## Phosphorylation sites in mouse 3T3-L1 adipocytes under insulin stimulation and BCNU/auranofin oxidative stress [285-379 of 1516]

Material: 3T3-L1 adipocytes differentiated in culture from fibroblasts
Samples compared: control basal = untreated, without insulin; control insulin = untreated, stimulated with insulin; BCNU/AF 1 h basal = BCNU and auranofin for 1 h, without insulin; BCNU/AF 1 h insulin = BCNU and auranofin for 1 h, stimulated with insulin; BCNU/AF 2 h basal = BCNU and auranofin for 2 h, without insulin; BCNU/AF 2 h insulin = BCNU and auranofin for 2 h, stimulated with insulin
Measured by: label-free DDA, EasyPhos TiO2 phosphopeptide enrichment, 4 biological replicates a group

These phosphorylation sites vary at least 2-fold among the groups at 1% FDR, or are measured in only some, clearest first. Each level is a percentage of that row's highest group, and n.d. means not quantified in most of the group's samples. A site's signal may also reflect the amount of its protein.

Nolc1 S689, Nucleolar and coiled-body phosphoprotein 1 [E9Q5C9]; control basal = 19, control insulin = 100, BCNU/AF 1 h basal = 22, BCNU/AF 1 h insulin = 69, BCNU/AF 2 h basal = 27, BCNU/AF 2 h insulin = 65
Adnp S408, Activity-dependent neuroprotector homeobox protein [Q9Z103]; control basal = 23, control insulin = 51, BCNU/AF 1 h basal = 26, BCNU/AF 1 h insulin = 56, BCNU/AF 2 h basal = 38, BCNU/AF 2 h insulin = 100
Cdyl S203, Chromodomain Y-like protein [Q9WTK2]; control basal = 9, control insulin = 67, BCNU/AF 1 h basal = 14, BCNU/AF 1 h insulin = 56, BCNU/AF 2 h basal = 24, BCNU/AF 2 h insulin = 100
Glyr1 S130, Putative oxidoreductase GLYR1 [Q922P9]; control basal = 18, control insulin = 100, BCNU/AF 1 h basal = 29, BCNU/AF 1 h insulin = 90, BCNU/AF 2 h basal = 34, BCNU/AF 2 h insulin = 80
Eif4g3 S436, Eukaryotic translation initiation factor 4 gamma 3 [Q80XI3]; control basal = 24, control insulin = 54, BCNU/AF 1 h basal = 27, BCNU/AF 1 h insulin = 56, BCNU/AF 2 h basal = 31, BCNU/AF 2 h insulin = 100
Gorasp2 T225, Golgi reassembly-stacking protein 2 [Q99JX3]; control basal = n.d., control insulin = 36, BCNU/AF 1 h basal = 16, BCNU/AF 1 h insulin = 47, BCNU/AF 2 h basal = 19, BCNU/AF 2 h insulin = 100
Amfr S542, E3 ubiquitin-protein ligase AMFR [Q9R049]; control basal = n.d., control insulin = 45, BCNU/AF 1 h basal = n.d., BCNU/AF 1 h insulin = 64, BCNU/AF 2 h basal = 12, BCNU/AF 2 h insulin = 100
Tfeb S113, Transcription factor EB [Q9R210]; control basal = 84, control insulin = 100, BCNU/AF 1 h basal = 54, BCNU/AF 1 h insulin = 77, BCNU/AF 2 h basal = 26, BCNU/AF 2 h insulin = 36
Matr3 S188, Matrin-3 [Q8K310]; control basal = 23, control insulin = 98, BCNU/AF 1 h basal = 33, BCNU/AF 1 h insulin = 87, BCNU/AF 2 h basal = 42, BCNU/AF 2 h insulin = 100
Bod1l S236, Biorientation of chromosomes in cell division protein 1-like 1 [E9Q6J5]; control basal = n.d., control insulin = 95, BCNU/AF 1 h basal = 23, BCNU/AF 1 h insulin = 77, BCNU/AF 2 h basal = 37, BCNU/AF 2 h insulin = 100
Srsf11 S217, Serine and arginine-rich splicing factor 11 [F6RDI8]; control basal = 25, control insulin = 59, BCNU/AF 1 h basal = 28, BCNU/AF 1 h insulin = 64, BCNU/AF 2 h basal = 29, BCNU/AF 2 h insulin = 100
Ranbp3 S58, Ran-binding protein 3 [Q9CT10]; control basal = 18, control insulin = 83, BCNU/AF 1 h basal = 21, BCNU/AF 1 h insulin = 100, BCNU/AF 2 h basal = 30, BCNU/AF 2 h insulin = 90
Cdc42bpb S1695, Serine/threonine-protein kinase MRCK beta [Q7TT50]; control basal = 11, control insulin = 70, BCNU/AF 1 h basal = 19, BCNU/AF 1 h insulin = 45, BCNU/AF 2 h basal = 13, BCNU/AF 2 h insulin = 100
Camsap2 S836, Calmodulin-regulated spectrin-associated protein 2 [Q8C1B1]; control basal = n.d., control insulin = 71, BCNU/AF 1 h basal = 23, BCNU/AF 1 h insulin = 77, BCNU/AF 2 h basal = 27, BCNU/AF 2 h insulin = 100
Pdxdc1 T691, Pyridoxal-dependent decarboxylase domain-containing protein 1 [Q99K01]; control basal = 26, control insulin = 63, BCNU/AF 1 h basal = 35, BCNU/AF 1 h insulin = 67, BCNU/AF 2 h basal = 31, BCNU/AF 2 h insulin = 100
Marcks T143, Myristoylated alanine-rich C-kinase substrate [P26645]; control basal = 94, control insulin = 4, BCNU/AF 1 h basal = 89, BCNU/AF 1 h insulin = 91, BCNU/AF 2 h basal = 100, BCNU/AF 2 h insulin = 4
Parp4 S1683, Protein mono-ADP-ribosyltransferase PARP4 [E9PYK3]; control basal = 29, control insulin = 91, BCNU/AF 1 h basal = 23, BCNU/AF 1 h insulin = 84, BCNU/AF 2 h basal = 21, BCNU/AF 2 h insulin = 100
Frs2 S327, Fibroblast growth factor receptor substrate 2 [Q8C180]; control basal = 11, control insulin = 68, BCNU/AF 1 h basal = n.d., BCNU/AF 1 h insulin = 53, BCNU/AF 2 h basal = n.d., BCNU/AF 2 h insulin = 100
Phactr4 S145, Phosphatase and actin regulator 4 [Q501J7]; control basal = 8, control insulin = 60, BCNU/AF 1 h basal = 12, BCNU/AF 1 h insulin = 100, BCNU/AF 2 h basal = n.d., BCNU/AF 2 h insulin = 67
Tanc2 S1462, Protein TANC2 [A2A690]; control basal = 14, control insulin = 100, BCNU/AF 1 h basal = n.d., BCNU/AF 1 h insulin = 97, BCNU/AF 2 h basal = 28, BCNU/AF 2 h insulin = 91
Raver1 S576, Ribonucleoprotein PTB-binding 1 [Q9CW46]; control basal = 31, control insulin = 59, BCNU/AF 1 h basal = 28, BCNU/AF 1 h insulin = 62, BCNU/AF 2 h basal = 38, BCNU/AF 2 h insulin = 100
Nop56 T546, Nucleolar protein 56 [Q9D6Z1]; control basal = 8, control insulin = 38, BCNU/AF 1 h basal = n.d., BCNU/AF 1 h insulin = 40, BCNU/AF 2 h basal = 21, BCNU/AF 2 h insulin = 100
Phkb S19, Phosphorylase b kinase regulatory subunit beta [Q7TSH2]; control basal = 67, control insulin = 23, BCNU/AF 1 h basal = 82, BCNU/AF 1 h insulin = 28, BCNU/AF 2 h basal = 100, BCNU/AF 2 h insulin = 48
Gbf1 S314, Golgi-specific brefeldin A-resistance guanine nucleotide exchange factor 1 [Q6DFZ1]; control basal = 24, control insulin = 58, BCNU/AF 1 h basal = 32, BCNU/AF 1 h insulin = 65, BCNU/AF 2 h basal = 34, BCNU/AF 2 h insulin = 100
Ugdh T474, UDP-glucose 6-dehydrogenase [O70475]; control basal = 17, control insulin = 37, BCNU/AF 1 h basal = 28, BCNU/AF 1 h insulin = 53, BCNU/AF 2 h basal = 75, BCNU/AF 2 h insulin = 100
Cast S324, Calpastatin [P51125]; control basal = 37, control insulin = 95, BCNU/AF 1 h basal = 30, BCNU/AF 1 h insulin = 95, BCNU/AF 2 h basal = 31, BCNU/AF 2 h insulin = 100
Ahnak S42, AHNAK nucleoprotein [E9Q616]; control basal = n.d., control insulin = 100, BCNU/AF 1 h basal = 18, BCNU/AF 1 h insulin = 91, BCNU/AF 2 h basal = 25, BCNU/AF 2 h insulin = 89
Mia3 S1917, Transport and Golgi organization protein 1 homolog [Q8BI84]; control basal = 80, control insulin = 90, BCNU/AF 1 h basal = 100, BCNU/AF 1 h insulin = 87, BCNU/AF 2 h basal = 2, BCNU/AF 2 h insulin = 20
Pikfyve S23, 1-phosphatidylinositol 3-phosphate 5-kinase [Q9Z1T6]; control basal = 4, control insulin = 88, BCNU/AF 1 h basal = 6, BCNU/AF 1 h insulin = 86, BCNU/AF 2 h basal = 7, BCNU/AF 2 h insulin = 100
Plekhm1 S433, Pleckstrin homology domain-containing family M member 1 [Q7TSI1]; control basal = n.d., control insulin = 52, BCNU/AF 1 h basal = 4, BCNU/AF 1 h insulin = 52, BCNU/AF 2 h basal = 7, BCNU/AF 2 h insulin = 100
Mavs S152, Mitochondrial antiviral-signaling protein [Q8VCF0]; control basal = 24, control insulin = 59, BCNU/AF 1 h basal = 35, BCNU/AF 1 h insulin = 59, BCNU/AF 2 h basal = 55, BCNU/AF 2 h insulin = 100
Tpr T2135, Nucleoprotein TPR [F6ZDS4]; control basal = 21, control insulin = 44, BCNU/AF 1 h basal = 21, BCNU/AF 1 h insulin = 38, BCNU/AF 2 h basal = 39, BCNU/AF 2 h insulin = 100
Arhgef12 S1176, Rho guanine nucleotide exchange factor 12 [Q8R4H2]; control basal = 18, control insulin = 50, BCNU/AF 1 h basal = 22, BCNU/AF 1 h insulin = 51, BCNU/AF 2 h basal = 43, BCNU/AF 2 h insulin = 100
Vim S39, Vimentin [P20152]; control basal = 25, control insulin = 100, BCNU/AF 1 h basal = 27, BCNU/AF 1 h insulin = 77, BCNU/AF 2 h basal = 28, BCNU/AF 2 h insulin = 55
Hmgxb4 S490, High mobility group protein 2-like 1 [Q80Y32]; control basal = 20, control insulin = 56, BCNU/AF 1 h basal = n.d., BCNU/AF 1 h insulin = 62, BCNU/AF 2 h basal = 27, BCNU/AF 2 h insulin = 100
Tut7 S132, Terminal uridylyltransferase 7 [Q5BLK4]; control basal = 18, control insulin = 74, BCNU/AF 1 h basal = 27, BCNU/AF 1 h insulin = 81, BCNU/AF 2 h basal = 39, BCNU/AF 2 h insulin = 100
Bcl9l S912, B-cell CLL/lymphoma 9-like protein [Q67FY2]; control basal = 13, control insulin = 82, BCNU/AF 1 h basal = 16, BCNU/AF 1 h insulin = 54, BCNU/AF 2 h basal = 25, BCNU/AF 2 h insulin = 100
Nup188 S1727, Nucleoporin NUP188 [Q6ZQH8]; control basal = 11, control insulin = 37, BCNU/AF 1 h basal = 15, BCNU/AF 1 h insulin = 45, BCNU/AF 2 h basal = 25, BCNU/AF 2 h insulin = 100
Ei24 S326, Etoposide-induced protein 2.4 [Q61070]; control basal = 16, control insulin = 58, BCNU/AF 1 h basal = 31, BCNU/AF 1 h insulin = 64, BCNU/AF 2 h basal = 18, BCNU/AF 2 h insulin = 100
Bod1l S632, Biorientation of chromosomes in cell division protein 1-like 1 [E9Q6J5]; control basal = 17, control insulin = 76, BCNU/AF 1 h basal = 10, BCNU/AF 1 h insulin = 67, BCNU/AF 2 h basal = 34, BCNU/AF 2 h insulin = 100
Plekhm1 S436, Pleckstrin homology domain-containing family M member 1 [Q7TSI1]; control basal = n.d., control insulin = 23, BCNU/AF 1 h basal = 4, BCNU/AF 1 h insulin = 55, BCNU/AF 2 h basal = 7, BCNU/AF 2 h insulin = 100
Epb41l1 T475, Band 4.1-like protein 1 [Q9Z2H5]; control basal = n.d., control insulin = 51, BCNU/AF 1 h basal = 9, BCNU/AF 1 h insulin = 59, BCNU/AF 2 h basal = 12, BCNU/AF 2 h insulin = 100
Zmynd8 S524, Zinc finger, MYND-type containing 8 [A2A482]; control basal = 24, control insulin = 57, BCNU/AF 1 h basal = 36, BCNU/AF 1 h insulin = 74, BCNU/AF 2 h basal = 34, BCNU/AF 2 h insulin = 100
Nfia S303, Nuclear factor 1 [Q02780]; control basal = 9, control insulin = 76, BCNU/AF 1 h basal = 10, BCNU/AF 1 h insulin = 70, BCNU/AF 2 h basal = 19, BCNU/AF 2 h insulin = 100
Irs2 S1266, Insulin receptor substrate 2 [P81122]; control basal = 18, control insulin = 100, BCNU/AF 1 h basal = 17, BCNU/AF 1 h insulin = 94, BCNU/AF 2 h basal = n.d., BCNU/AF 2 h insulin = 52
Nfx1 S81, Transcriptional repressor NF-X1 [B1AY10]; control basal = 32, control insulin = 79, BCNU/AF 1 h basal = 32, BCNU/AF 1 h insulin = 77, BCNU/AF 2 h basal = 35, BCNU/AF 2 h insulin = 100
Ehd2 S484, EH domain-containing protein 2 [Q8BH64]; control basal = 29, control insulin = 100, BCNU/AF 1 h basal = 35, BCNU/AF 1 h insulin = 92, BCNU/AF 2 h basal = 34, BCNU/AF 2 h insulin = 65
Arhgap5 S968, Rho GTPase-activating protein 5 [P97393]; control basal = 21, control insulin = 73, BCNU/AF 1 h basal = 25, BCNU/AF 1 h insulin = 78, BCNU/AF 2 h basal = 31, BCNU/AF 2 h insulin = 100
Tnks1bp1 S429, 182 kDa tankyrase-1-binding protein [P58871]; control basal = 80, control insulin = 29, BCNU/AF 1 h basal = 85, BCNU/AF 1 h insulin = 33, BCNU/AF 2 h basal = 100, BCNU/AF 2 h insulin = 35
Zyx S336, Zyxin [Q62523]; control basal = 23, control insulin = 43, BCNU/AF 1 h basal = 34, BCNU/AF 1 h insulin = 58, BCNU/AF 2 h basal = 44, BCNU/AF 2 h insulin = 100
Slc4a10 S238, Sodium-driven chloride bicarbonate exchanger [Q5DTL9]; control basal = 95, control insulin = 38, BCNU/AF 1 h basal = 100, BCNU/AF 1 h insulin = 35, BCNU/AF 2 h basal = 79, BCNU/AF 2 h insulin = 37
Akt1s1 S203, Proline-rich AKT1 substrate 1 [Q9D1F4]; control basal = 100, control insulin = 24, BCNU/AF 1 h basal = 64, BCNU/AF 1 h insulin = 18, BCNU/AF 2 h basal = 82, BCNU/AF 2 h insulin = 24
Mtor S2478, Serine/threonine-protein kinase mTOR [Q9JLN9]; control basal = 26, control insulin = 100, BCNU/AF 1 h basal = 18, BCNU/AF 1 h insulin = 85, BCNU/AF 2 h basal = 23, BCNU/AF 2 h insulin = 64
Dennd1b S633, DENN domain-containing protein 1B [Q3U1T9]; control basal = 27, control insulin = 100, BCNU/AF 1 h basal = 27, BCNU/AF 1 h insulin = 91, BCNU/AF 2 h basal = 26, BCNU/AF 2 h insulin = 91
Cd2ap S404, CD2-associated protein [Q9JLQ0]; control basal = 31, control insulin = 72, BCNU/AF 1 h basal = 32, BCNU/AF 1 h insulin = 74, BCNU/AF 2 h basal = 31, BCNU/AF 2 h insulin = 100
Tom1 S472, Target of Myb1 membrane trafficking protein [O88746]; control basal = 30, control insulin = 59, BCNU/AF 1 h basal = 35, BCNU/AF 1 h insulin = 82, BCNU/AF 2 h basal = 18, BCNU/AF 2 h insulin = 100
Nfia S383, Nuclear factor 1 [Q02780]; control basal = 22, control insulin = 45, BCNU/AF 1 h basal = 29, BCNU/AF 1 h insulin = 55, BCNU/AF 2 h basal = 41, BCNU/AF 2 h insulin = 100
Chchd2 S45, Coiled-coil-helix-coiled-coil-helix domain-containing protein 2 [Q9D1L0]; control basal = 18, control insulin = 38, BCNU/AF 1 h basal = 43, BCNU/AF 1 h insulin = 100, BCNU/AF 2 h basal = 57, BCNU/AF 2 h insulin = 87
Parp3 S8, Protein mono-ADP-ribosyltransferase PARP3 [Q3ULW8]; control basal = 7, control insulin = 48, BCNU/AF 1 h basal = n.d., BCNU/AF 1 h insulin = 44, BCNU/AF 2 h basal = 24, BCNU/AF 2 h insulin = 100
Zbtb21 S450, Zinc finger and BTB domain containing 21 [G3X9A3]; control basal = 16, control insulin = 90, BCNU/AF 1 h basal = 36, BCNU/AF 1 h insulin = 100, BCNU/AF 2 h basal = n.d., BCNU/AF 2 h insulin = n.d.
Nufip2 S626, FMR1-interacting protein NUFIP2 [Q5F2E7]; control basal = 31, control insulin = 80, BCNU/AF 1 h basal = 28, BCNU/AF 1 h insulin = 71, BCNU/AF 2 h basal = 26, BCNU/AF 2 h insulin = 100
Prag1 S131, Inactive tyrosine-protein kinase PRAG1 [Q571I4]; control basal = 25, control insulin = 89, BCNU/AF 1 h basal = 30, BCNU/AF 1 h insulin = 83, BCNU/AF 2 h basal = 40, BCNU/AF 2 h insulin = 100
Gab2 S142, GRB2-associated-binding protein 2 [Q9Z1S8]; control basal = n.d., control insulin = 70, BCNU/AF 1 h basal = 13, BCNU/AF 1 h insulin = 100, BCNU/AF 2 h basal = 12, BCNU/AF 2 h insulin = 67
Zbtb21 S439, Zinc finger and BTB domain containing 21 [G3X9A3]; control basal = 20, control insulin = 94, BCNU/AF 1 h basal = 29, BCNU/AF 1 h insulin = 100, BCNU/AF 2 h basal = 41, BCNU/AF 2 h insulin = 88
Ric1 S1016, Guanine nucleotide exchange factor subunit RIC1 [Q69ZJ7]; control basal = 20, control insulin = 95, BCNU/AF 1 h basal = 40, BCNU/AF 1 h insulin = 93, BCNU/AF 2 h basal = 72, BCNU/AF 2 h insulin = 100
Raph1 S1169, Ras association (RalGDS/AF-6) and pleckstrin homology domains 1 [F2Z3U3]; control basal = 16, control insulin = 63, BCNU/AF 1 h basal = 25, BCNU/AF 1 h insulin = 87, BCNU/AF 2 h basal = n.d., BCNU/AF 2 h insulin = 100
Mdc1 S732, Mediator of DNA damage checkpoint protein 1 [Q5PSV9]; control basal = 30, control insulin = 20, BCNU/AF 1 h basal = 48, BCNU/AF 1 h insulin = 34, BCNU/AF 2 h basal = 100, BCNU/AF 2 h insulin = 98
Ube2o S893, (E3-independent) E2 ubiquitin-conjugating enzyme UBE2O [Q6ZPJ3]; control basal = 22, control insulin = 54, BCNU/AF 1 h basal = 25, BCNU/AF 1 h insulin = 60, BCNU/AF 2 h basal = 30, BCNU/AF 2 h insulin = 100
Sipa1l1 S1547, Signal-induced proliferation-associated 1-like protein 1 [Q8C0T5]; control basal = 50, control insulin = 91, BCNU/AF 1 h basal = 37, BCNU/AF 1 h insulin = 91, BCNU/AF 2 h basal = 19, BCNU/AF 2 h insulin = 100
Fhod1 S502, FH1/FH2 domain-containing protein 1 [Q6P9Q4]; control basal = 41, control insulin = 82, BCNU/AF 1 h basal = 34, BCNU/AF 1 h insulin = 81, BCNU/AF 2 h basal = 31, BCNU/AF 2 h insulin = 100
Brd8 S456, Bromodomain-containing protein 8 [Q8R3B7]; control basal = 100, control insulin = 26, BCNU/AF 1 h basal = 99, BCNU/AF 1 h insulin = 38, BCNU/AF 2 h basal = 97, BCNU/AF 2 h insulin = 52
Arhgef12 S637, Rho guanine nucleotide exchange factor 12 [Q8R4H2]; control basal = 25, control insulin = 71, BCNU/AF 1 h basal = 33, BCNU/AF 1 h insulin = 70, BCNU/AF 2 h basal = 36, BCNU/AF 2 h insulin = 100
Pip4p1 S169, Type 1 phosphatidylinositol 4,5-bisphosphate 4-phosphatase [Q3TWL2]; control basal = n.d., control insulin = 39, BCNU/AF 1 h basal = n.d., BCNU/AF 1 h insulin = 55, BCNU/AF 2 h basal = 18, BCNU/AF 2 h insulin = 100
Irs1 S265, Insulin receptor substrate 1 [P35569]; control basal = 25, control insulin = 95, BCNU/AF 1 h basal = 25, BCNU/AF 1 h insulin = 100, BCNU/AF 2 h basal = 18, BCNU/AF 2 h insulin = 83
Cic S1080, Protein capicua homolog [Q924A2]; control basal = n.d., control insulin = 83, BCNU/AF 1 h basal = 21, BCNU/AF 1 h insulin = 90, BCNU/AF 2 h basal = 39, BCNU/AF 2 h insulin = 100
Pitpnm1 S600, Membrane-associated phosphatidylinositol transfer protein 1 [O35954]; control basal = 29, control insulin = 39, BCNU/AF 1 h basal = 41, BCNU/AF 1 h insulin = 36, BCNU/AF 2 h basal = 100, BCNU/AF 2 h insulin = 91
Mitf S414, Microphthalmia-associated transcription factor [Q08874]; control basal = 26, control insulin = 100, BCNU/AF 1 h basal = 25, BCNU/AF 1 h insulin = 72, BCNU/AF 2 h basal = 18, BCNU/AF 2 h insulin = 45
Eef2k S365, Eukaryotic elongation factor 2 kinase [O08796]; control basal = n.d., control insulin = 99, BCNU/AF 1 h basal = n.d., BCNU/AF 1 h insulin = 100, BCNU/AF 2 h basal = 20, BCNU/AF 2 h insulin = 99
Ndrg2 T348, Protein NDRG2 [Q9QYG0]; control basal = 17, control insulin = 100, BCNU/AF 1 h basal = 16, BCNU/AF 1 h insulin = 76, BCNU/AF 2 h basal = n.d., BCNU/AF 2 h insulin = 62
Tasor S339, Protein TASOR [Q69ZR9]; control basal = 14, control insulin = 100, BCNU/AF 1 h basal = n.d., BCNU/AF 1 h insulin = 74, BCNU/AF 2 h basal = 37, BCNU/AF 2 h insulin = 75
Mdm2 S161, E3 ubiquitin-protein ligase Mdm2 [P23804]; control basal = 25, control insulin = 53, BCNU/AF 1 h basal = 38, BCNU/AF 1 h insulin = 47, BCNU/AF 2 h basal = 85, BCNU/AF 2 h insulin = 100
Lrrfip1 S83, Leucine-rich repeat flightless-interacting protein 1 [Q3UZ39]; control basal = n.d., control insulin = 23, BCNU/AF 1 h basal = 100, BCNU/AF 1 h insulin = 30, BCNU/AF 2 h basal = 85, BCNU/AF 2 h insulin = 21
Gys1 S732, Glycogen [starch] synthase, muscle [Q9Z1E4]; control basal = 12, control insulin = 100, BCNU/AF 1 h basal = 12, BCNU/AF 1 h insulin = 88, BCNU/AF 2 h basal = 19, BCNU/AF 2 h insulin = 97
Gab2 S143, GRB2-associated-binding protein 2 [Q9Z1S8]; control basal = n.d., control insulin = 78, BCNU/AF 1 h basal = 13, BCNU/AF 1 h insulin = 100, BCNU/AF 2 h basal = 12, BCNU/AF 2 h insulin = 67
Map1a S2230, Microtubule-associated protein 1A [Q9QYR6]; control basal = 100, control insulin = 49, BCNU/AF 1 h basal = 97, BCNU/AF 1 h insulin = 44, BCNU/AF 2 h basal = 86, BCNU/AF 2 h insulin = 23
Add1 S12, Alpha-adducin [Q9QYC0]; control basal = 21, control insulin = 43, BCNU/AF 1 h basal = 21, BCNU/AF 1 h insulin = 52, BCNU/AF 2 h basal = 24, BCNU/AF 2 h insulin = 100
Tjp2 S147, Tight junction protein 2 [Q9Z0U1]; control basal = 19, control insulin = 84, BCNU/AF 1 h basal = 21, BCNU/AF 1 h insulin = 100, BCNU/AF 2 h basal = 36, BCNU/AF 2 h insulin = 68
Prrc2a S1217, Protein PRRC2A [Q7TSC1]; control basal = 32, control insulin = 64, BCNU/AF 1 h basal = 31, BCNU/AF 1 h insulin = 77, BCNU/AF 2 h basal = 30, BCNU/AF 2 h insulin = 100
Tjp1 S899, Tight junction protein ZO-1 [P39447]; control basal = n.d., control insulin = 53, BCNU/AF 1 h basal = 14, BCNU/AF 1 h insulin = 61, BCNU/AF 2 h basal = 17, BCNU/AF 2 h insulin = 100
Zfyve16 S884, Zinc finger FYVE domain-containing protein 16 [Q80U44]; control basal = 28, control insulin = 93, BCNU/AF 1 h basal = 32, BCNU/AF 1 h insulin = 100, BCNU/AF 2 h basal = 29, BCNU/AF 2 h insulin = 95
Map1s S458, Microtubule-associated protein 1S [Q8C052]; control basal = 100, control insulin = 22, BCNU/AF 1 h basal = 95, BCNU/AF 1 h insulin = 22, BCNU/AF 2 h basal = 97, BCNU/AF 2 h insulin = 37
Prkag2 S117, 5'-AMP-activated protein kinase subunit gamma-2 [Q91WG5]; control basal = 19, control insulin = 91, BCNU/AF 1 h basal = 23, BCNU/AF 1 h insulin = 94, BCNU/AF 2 h basal = 43, BCNU/AF 2 h insulin = 100
Ctage5 S671, Melanoma inhibitory activity protein 2 [H3BKH2]; control basal = 30, control insulin = 67, BCNU/AF 1 h basal = 37, BCNU/AF 1 h insulin = 72, BCNU/AF 2 h basal = 55, BCNU/AF 2 h insulin = 100
Aspscr1 T278, Tether containing UBX domain for GLUT4 [Q8VBT9]; control basal = n.d., control insulin = n.d., BCNU/AF 1 h basal = n.d., BCNU/AF 1 h insulin = 78, BCNU/AF 2 h basal = 8, BCNU/AF 2 h insulin = 100
Mapk6 S683 and/or S687, Mitogen-activated protein kinase 6 [Q61532]; control basal = 15, control insulin = 100, BCNU/AF 1 h basal = n.d., BCNU/AF 1 h insulin = 89, BCNU/AF 2 h basal = n.d., BCNU/AF 2 h insulin = 49